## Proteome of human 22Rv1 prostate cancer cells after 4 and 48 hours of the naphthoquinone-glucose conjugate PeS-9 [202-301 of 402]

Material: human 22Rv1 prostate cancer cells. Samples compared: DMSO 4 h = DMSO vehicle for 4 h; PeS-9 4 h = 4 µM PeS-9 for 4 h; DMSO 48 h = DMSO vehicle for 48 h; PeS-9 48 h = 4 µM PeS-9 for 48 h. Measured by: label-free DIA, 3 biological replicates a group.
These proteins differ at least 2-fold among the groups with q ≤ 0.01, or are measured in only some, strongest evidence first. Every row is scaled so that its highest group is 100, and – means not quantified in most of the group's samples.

• UGP2, UTP--glucose-1-phosphate uridylyltransferase — DMSO 4 h = 57, PeS-9 4 h = 62, DMSO 48 h = 37, PeS-9 48 h = 100
• RPL7, Large ribosomal subunit protein uL30 — DMSO 4 h = 68, PeS-9 4 h = 68, DMSO 48 h = 49, PeS-9 48 h = 100
• AGFG2, Arf-GAP domain and FG repeat-containing protein 2 — DMSO 4 h = 100, PeS-9 4 h = 72, DMSO 48 h = 79, PeS-9 48 h = 41
• FECH, Ferrochelatase, mitochondrial — DMSO 4 h = 93, PeS-9 4 h = 100, DMSO 48 h = 90, PeS-9 48 h = 49
• AKR7A3/AKR7L, Aldo-keto reductase family 7 member A3 — DMSO 4 h = 100, PeS-9 4 h = 74, DMSO 48 h = 72, PeS-9 48 h = 35
• PCCB, Propionyl-CoA carboxylase beta chain, mitochondrial — DMSO 4 h = 94, PeS-9 4 h = 76, DMSO 48 h = 100, PeS-9 48 h = 46
• ACTN4, Alpha-actinin-4 — DMSO 4 h = 54, PeS-9 4 h = 72, DMSO 48 h = 49, PeS-9 48 h = 100
• RAB8A, Ras-related protein Rab-8A — DMSO 4 h = 45, PeS-9 4 h = 60, DMSO 48 h = 47, PeS-9 48 h = 100
• ERO1A, ERO1-like protein alpha — DMSO 4 h = 52, PeS-9 4 h = 83, DMSO 48 h = 42, PeS-9 48 h = 100
• TST, Thiosulfate sulfurtransferase — DMSO 4 h = 94, PeS-9 4 h = 95, DMSO 48 h = 100, PeS-9 48 h = 49
• RPS4X, Small ribosomal subunit protein eS4, X isoform — DMSO 4 h = 73, PeS-9 4 h = 79, DMSO 48 h = 49, PeS-9 48 h = 100
• MRPL17, Large ribosomal subunit protein bL17m — DMSO 4 h = 79, PeS-9 4 h = 92, DMSO 48 h = 100, PeS-9 48 h = 49
• MRPL33, Large ribosomal subunit protein bL33m — DMSO 4 h = 86, PeS-9 4 h = 85, DMSO 48 h = 100, PeS-9 48 h = 45
• POF1B, Protein POF1B — DMSO 4 h = 83, PeS-9 4 h = 83, DMSO 48 h = 100, PeS-9 48 h = 45
• NCAM2, Neural cell adhesion molecule 2 — DMSO 4 h = 53, PeS-9 4 h = 45, DMSO 48 h = 100, PeS-9 48 h = 55
• RPS26, Small ribosomal subunit protein eS26 — DMSO 4 h = 64, PeS-9 4 h = 100, DMSO 48 h = 43, PeS-9 48 h = 98
• MRPL40, Large ribosomal subunit protein mL40 — DMSO 4 h = 80, PeS-9 4 h = 90, DMSO 48 h = 100, PeS-9 48 h = 45
• BTN2A1, Butyrophilin subfamily 2 member A1 — DMSO 4 h = 34, PeS-9 4 h = 50, DMSO 48 h = –, PeS-9 48 h = 100
• CD320, CD320 antigen — DMSO 4 h = 81, PeS-9 4 h = 64, DMSO 48 h = 100, PeS-9 48 h = 49
• MFF, Mitochondrial fission factor — DMSO 4 h = 73, PeS-9 4 h = 73, DMSO 48 h = 100, PeS-9 48 h = 46
• PTPRF, Receptor-type tyrosine-protein phosphatase F — DMSO 4 h = 70, PeS-9 4 h = 48, DMSO 48 h = 100, PeS-9 48 h = 42
• NUDT16, U8 snoRNA-decapping enzyme — DMSO 4 h = 100, PeS-9 4 h = 97, DMSO 48 h = 42, PeS-9 48 h = 83
• GARS1, Glycine--tRNA ligase — DMSO 4 h = 53, PeS-9 4 h = 61, DMSO 48 h = 49, PeS-9 48 h = 100
• C1QBP, Complement component 1 Q subcomponent-binding protein, mitochondrial — DMSO 4 h = 46, PeS-9 4 h = 72, DMSO 48 h = 67, PeS-9 48 h = 100
• APOL2, Apolipoprotein L2 — DMSO 4 h = –, PeS-9 4 h = 35, DMSO 48 h = –, PeS-9 48 h = 100
• RHOC/RHOA, Rho-related GTP-binding protein RhoC — DMSO 4 h = 44, PeS-9 4 h = 78, DMSO 48 h = 50, PeS-9 48 h = 100
• EPHB4, Ephrin type-B receptor 4 — DMSO 4 h = 79, PeS-9 4 h = 78, DMSO 48 h = 100, PeS-9 48 h = 47
• COPZ1, Coatomer subunit zeta-1 — DMSO 4 h = 47, PeS-9 4 h = 69, DMSO 48 h = 50, PeS-9 48 h = 100
• ABHD14B, Putative protein-lysine deacylase ABHD14B — DMSO 4 h = 62, PeS-9 4 h = 74, DMSO 48 h = 33, PeS-9 48 h = 100
• EEF1G, Elongation factor 1-gamma — DMSO 4 h = 68, PeS-9 4 h = 80, DMSO 48 h = 49, PeS-9 48 h = 100
• NUDT8, Mitochondrial coenzyme A diphosphatase NUDT8 — DMSO 4 h = 80, PeS-9 4 h = 62, DMSO 48 h = 100, PeS-9 48 h = 43
• PUM1, Pumilio homolog 1 — DMSO 4 h = 100, PeS-9 4 h = 68, DMSO 48 h = 90, PeS-9 48 h = 48
• PPHLN1, Periphilin-1 — DMSO 4 h = 59, PeS-9 4 h = 62, DMSO 48 h = 100, PeS-9 48 h = 40
• ZC3HC1, Zinc finger C3HC-type protein 1 — DMSO 4 h = 97, PeS-9 4 h = 43, DMSO 48 h = 100, PeS-9 48 h = 63
• LDHA, L-lactate dehydrogenase A chain — DMSO 4 h = 84, PeS-9 4 h = 100, DMSO 48 h = 49, PeS-9 48 h = 94
• CEP97, Centrosomal protein of 97 kDa — DMSO 4 h = –, PeS-9 4 h = 39, DMSO 48 h = 100, PeS-9 48 h = –
• CBLL1, E3 ubiquitin-protein ligase Hakai — DMSO 4 h = 85, PeS-9 4 h = 71, DMSO 48 h = 100, PeS-9 48 h = 47
• CHTF18, Chromosome transmission fidelity protein 18 homolog — DMSO 4 h = 100, PeS-9 4 h = 67, DMSO 48 h = 92, PeS-9 48 h = 44
• PSMD11, 26S proteasome non-ATPase regulatory subunit 11 — DMSO 4 h = 60, PeS-9 4 h = 70, DMSO 48 h = 47, PeS-9 48 h = 100
• RCN1, Reticulocalbin-1 — DMSO 4 h = –, PeS-9 4 h = 78, DMSO 48 h = 45, PeS-9 48 h = 100
• RPS4Y1/RPS4X, Small ribosomal subunit protein eS4, Y isoform 1 — DMSO 4 h = 75, PeS-9 4 h = 70, DMSO 48 h = 49, PeS-9 48 h = 100
• S100A6, Protein S100-A6 — DMSO 4 h = 72, PeS-9 4 h = 86, DMSO 48 h = 49, PeS-9 48 h = 100
• SMTN, Smoothelin — DMSO 4 h = 100, PeS-9 4 h = 77, DMSO 48 h = 77, PeS-9 48 h = 41
• KMT2A, Histone-lysine N-methyltransferase 2A — DMSO 4 h = 72, PeS-9 4 h = 58, DMSO 48 h = 100, PeS-9 48 h = 39
• PPA1, Inorganic pyrophosphatase — DMSO 4 h = 60, PeS-9 4 h = 70, DMSO 48 h = 50, PeS-9 48 h = 100
• KRI1, Protein KRI1 homolog — DMSO 4 h = 68, PeS-9 4 h = 66, DMSO 48 h = 100, PeS-9 48 h = 50
• CASZ1, Zinc finger protein castor homolog 1 — DMSO 4 h = 57, PeS-9 4 h = 70, DMSO 48 h = 100, PeS-9 48 h = 36
• GATAD2B, Transcriptional repressor p66-beta — DMSO 4 h = 74, PeS-9 4 h = 64, DMSO 48 h = 100, PeS-9 48 h = 50
• PRR36, Proline-rich protein 36 — DMSO 4 h = 100, PeS-9 4 h = 67, DMSO 48 h = 94, PeS-9 48 h = 47
• KDM3B, Lysine-specific demethylase 3B — DMSO 4 h = 93, PeS-9 4 h = 74, DMSO 48 h = 100, PeS-9 48 h = 44
• BRAT1, Integrator complex assembly factor BRAT1 — DMSO 4 h = 100, PeS-9 4 h = 82, DMSO 48 h = 80, PeS-9 48 h = 43
• TXLNG, Gamma-taxilin — DMSO 4 h = 100, PeS-9 4 h = 70, DMSO 48 h = 82, PeS-9 48 h = 36
• TOX3, TOX high mobility group box family member 3 — DMSO 4 h = 90, PeS-9 4 h = 100, DMSO 48 h = 61, PeS-9 48 h = 44
• ANXA5, Annexin A5 — DMSO 4 h = 62, PeS-9 4 h = 79, DMSO 48 h = 49, PeS-9 48 h = 100
• PDCD6, Programmed cell death protein 6 — DMSO 4 h = 53, PeS-9 4 h = 89, DMSO 48 h = 47, PeS-9 48 h = 100
• RPL15, Large ribosomal subunit protein eL15 — DMSO 4 h = 56, PeS-9 4 h = 70, DMSO 48 h = 50, PeS-9 48 h = 100
• CHMP1B, Charged multivesicular body protein 1b — DMSO 4 h = 100, PeS-9 4 h = 56, DMSO 48 h = 40, PeS-9 48 h = 56
• ARFGAP3, ADP-ribosylation factor GTPase-activating protein 3 — DMSO 4 h = 100, PeS-9 4 h = 72, DMSO 48 h = 81, PeS-9 48 h = 47
• NIPBL, Nipped-B-like protein — DMSO 4 h = 72, PeS-9 4 h = 51, DMSO 48 h = 100, PeS-9 48 h = 47
• CHD1L, Chromodomain-helicase-DNA-binding protein 1-like — DMSO 4 h = 100, PeS-9 4 h = 74, DMSO 48 h = 81, PeS-9 48 h = 47
• FAM136A, Protein FAM136A — DMSO 4 h = 84, PeS-9 4 h = 86, DMSO 48 h = 100, PeS-9 48 h = 50
• PRDX3, Thioredoxin-dependent peroxide reductase, mitochondrial — DMSO 4 h = 44, PeS-9 4 h = 74, DMSO 48 h = 54, PeS-9 48 h = 100
• NFXL1, NF-X1-type zinc finger protein NFXL1 — DMSO 4 h = 77, PeS-9 4 h = 75, DMSO 48 h = 100, PeS-9 48 h = 47
• PLEKHA5, Pleckstrin homology domain-containing family A member 5 — DMSO 4 h = 94, PeS-9 4 h = 87, DMSO 48 h = 100, PeS-9 48 h = 43
• CEP170B, Centrosomal protein of 170 kDa protein B — DMSO 4 h = 88, PeS-9 4 h = 71, DMSO 48 h = 100, PeS-9 48 h = 41
• GDI1/GDI2, Rab GDP dissociation inhibitor alpha — DMSO 4 h = 64, PeS-9 4 h = 80, DMSO 48 h = 46, PeS-9 48 h = 100
• GPI, Glucose-6-phosphate isomerase — DMSO 4 h = 71, PeS-9 4 h = 94, DMSO 48 h = 46, PeS-9 48 h = 100
• HSP90AA1, Heat shock protein HSP 90-alpha — DMSO 4 h = 62, PeS-9 4 h = 81, DMSO 48 h = 50, PeS-9 48 h = 100
• DCAF11, DDB1- and CUL4-associated factor 11 — DMSO 4 h = 100, PeS-9 4 h = 66, DMSO 48 h = 76, PeS-9 48 h = 40
• CD151, CD151 antigen — DMSO 4 h = 66, PeS-9 4 h = 43, DMSO 48 h = 100, PeS-9 48 h = 45
• CHAF1A, Chromatin assembly factor 1 subunit A — DMSO 4 h = 86, PeS-9 4 h = 81, DMSO 48 h = 100, PeS-9 48 h = 47
• RPS3, Small ribosomal subunit protein uS3 — DMSO 4 h = 65, PeS-9 4 h = 71, DMSO 48 h = 48, PeS-9 48 h = 100
• PRPF40A, Pre-mRNA-processing factor 40 homolog A — DMSO 4 h = 46, PeS-9 4 h = 75, DMSO 48 h = 59, PeS-9 48 h = 100
• PPP6R1, Serine/threonine-protein phosphatase 6 regulatory subunit 1 — DMSO 4 h = 42, PeS-9 4 h = 43, DMSO 48 h = –, PeS-9 48 h = 100
• RARS1, Arginine--tRNA ligase, cytoplasmic — DMSO 4 h = 60, PeS-9 4 h = 72, DMSO 48 h = 47, PeS-9 48 h = 100
• ZNF512, Zinc finger protein 512 — DMSO 4 h = 74, PeS-9 4 h = 61, DMSO 48 h = 100, PeS-9 48 h = 43
• SLC25A5/SLC25A4/SLC25A6, ADP/ATP translocase 2 — DMSO 4 h = 50, PeS-9 4 h = 68, DMSO 48 h = 47, PeS-9 48 h = 100
• ARID4B, AT-rich interactive domain-containing protein 4B — DMSO 4 h = 83, PeS-9 4 h = 63, DMSO 48 h = 100, PeS-9 48 h = 41
• PAFAH1B2, Platelet-activating factor acetylhydrolase IB subunit alpha2 — DMSO 4 h = 55, PeS-9 4 h = 62, DMSO 48 h = 43, PeS-9 48 h = 100
• HEXA, Beta-hexosaminidase subunit alpha — DMSO 4 h = 65, PeS-9 4 h = 90, DMSO 48 h = 46, PeS-9 48 h = 100
• RPL27, Large ribosomal subunit protein eL27 — DMSO 4 h = 63, PeS-9 4 h = 87, DMSO 48 h = 43, PeS-9 48 h = 100
• PHF3, PHD finger protein 3 — DMSO 4 h = 74, PeS-9 4 h = 60, DMSO 48 h = 100, PeS-9 48 h = 45
• IGF2BP1, Insulin-like growth factor 2 mRNA-binding protein 1 — DMSO 4 h = 72, PeS-9 4 h = 69, DMSO 48 h = 43, PeS-9 48 h = 100
• RPS18, Small ribosomal subunit protein uS13 — DMSO 4 h = 63, PeS-9 4 h = 84, DMSO 48 h = 50, PeS-9 48 h = 100
• BRIX1, Ribosome biogenesis protein BRX1 homolog — DMSO 4 h = 56, PeS-9 4 h = 51, DMSO 48 h = 100, PeS-9 48 h = 36
• LAGE3, EKC/KEOPS complex subunit LAGE3 — DMSO 4 h = 100, PeS-9 4 h = 63, DMSO 48 h = 91, PeS-9 48 h = 43
• COQ3, Ubiquinone biosynthesis O-methyltransferase, mitochondrial — DMSO 4 h = 71, PeS-9 4 h = 69, DMSO 48 h = 100, PeS-9 48 h = 50
• RPL10A, Large ribosomal subunit protein uL1 — DMSO 4 h = 57, PeS-9 4 h = 75, DMSO 48 h = 49, PeS-9 48 h = 100
• VWA5B2, von Willebrand factor A domain-containing protein 5B2 — DMSO 4 h = 70, PeS-9 4 h = 47, DMSO 48 h = 100, PeS-9 48 h = –
• AGRN, Agrin — DMSO 4 h = 57, PeS-9 4 h = 42, DMSO 48 h = 100, PeS-9 48 h = 44
• ELOC, Elongin-C — DMSO 4 h = 48, PeS-9 4 h = 64, DMSO 48 h = 51, PeS-9 48 h = 100
• POLE, DNA polymerase epsilon catalytic subunit A — DMSO 4 h = 89, PeS-9 4 h = 70, DMSO 48 h = 100, PeS-9 48 h = 42
• TWNK, Twinkle mtDNA helicase — DMSO 4 h = 100, PeS-9 4 h = 84, DMSO 48 h = 94, PeS-9 48 h = 39
• ZNF598, E3 ubiquitin-protein ligase ZNF598 — DMSO 4 h = 100, PeS-9 4 h = 75, DMSO 48 h = 72, PeS-9 48 h = 42
• SOD2, Superoxide dismutase [Mn], mitochondrial — DMSO 4 h = 40, PeS-9 4 h = 73, DMSO 48 h = 54, PeS-9 48 h = 100
• POLRMT, DNA-directed RNA polymerase, mitochondrial — DMSO 4 h = 83, PeS-9 4 h = 75, DMSO 48 h = 100, PeS-9 48 h = 49
• CRTC2, CREB-regulated transcription coactivator 2 — DMSO 4 h = 100, PeS-9 4 h = 71, DMSO 48 h = 91, PeS-9 48 h = 40
• GRK2, Beta-adrenergic receptor kinase 1 — DMSO 4 h = 75, PeS-9 4 h = 41, DMSO 48 h = 100, PeS-9 48 h = 34
• PAFAH1B1, Platelet-activating factor acetylhydrolase IB subunit beta — DMSO 4 h = 49, PeS-9 4 h = 72, DMSO 48 h = 50, PeS-9 48 h = 100
• BCORL1, BCL-6 corepressor-like protein 1 — DMSO 4 h = 62, PeS-9 4 h = 53, DMSO 48 h = 100, PeS-9 48 h = 42